Cerebrospinal fluid proteins of aged wild-type and APPPS1 mice with or without lifelong BACE1 inhibition

APPPS1 mice carry human APP with the Swedish mutation and presenilin 1 with the L166P mutation, and they deposit amyloid-β in the brain from a young age. BACE1 (β-secretase) makes the first cut in APP that produces amyloid-β, and it also sheds other neuronal membrane proteins. Wild-type and APPPS1 mice ate food with or without the BACE1 inhibitor NB-360 from 1.5 to 21.5 months of age. Cerebrospinal fluid was then taken from the cisterna magna.

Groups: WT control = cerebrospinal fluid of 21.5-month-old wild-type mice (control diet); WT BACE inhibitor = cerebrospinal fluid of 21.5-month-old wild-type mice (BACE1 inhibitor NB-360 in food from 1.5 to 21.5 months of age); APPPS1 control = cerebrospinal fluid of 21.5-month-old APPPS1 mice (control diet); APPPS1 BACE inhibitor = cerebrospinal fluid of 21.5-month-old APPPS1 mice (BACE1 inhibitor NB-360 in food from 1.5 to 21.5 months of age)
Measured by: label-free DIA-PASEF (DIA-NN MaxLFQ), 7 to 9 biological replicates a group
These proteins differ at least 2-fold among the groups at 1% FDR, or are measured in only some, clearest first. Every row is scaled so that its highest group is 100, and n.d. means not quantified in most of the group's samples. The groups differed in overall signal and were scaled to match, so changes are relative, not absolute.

symbol,accession,WT control,WT BACE inhibitor,APPPS1 control,APPPS1 BACE inhibitor
Sez6l,Q6P1D5,100,18,76,17
Sez6,Q7TSK2,100,23,100,18
Cst7,O89098,29,24,100,28
Nefl,P08551,37,34,100,23
Nefh,P19246,29,31,100,19
Il6st,Q00560,98,34,100,26
Nefm,P08553,35,41,100,22
Ly86,O88188,17,34,100,51
Ina,P46660,n.d.,37,100,22
Nrgn,P60761,41,27,100,32
Gpnmb,Q99P91,31,31,100,25
Trem2,Q99NH8,40,28,100,35
Lrrn1,Q61809,100,39,69,32
Mapt,P10637,53,44,100,40

Seizure 6 and seizure 6-like protein, known BACE1 substrates, are lowest in the inhibitor-fed groups of both genotypes. This confirms that the drug was still blocking the enzyme in old age. Neurofilament subunits, alpha-internexin, tau, neurogranin and the microglial proteins Trem2, cystatin-F and Gpnmb all peak in untreated APPPS1 fluid and stay near wild-type levels in treated APPPS1 mice; the intensities were not normalized across samples, and total protein signal is higher in APPPS1 fluid.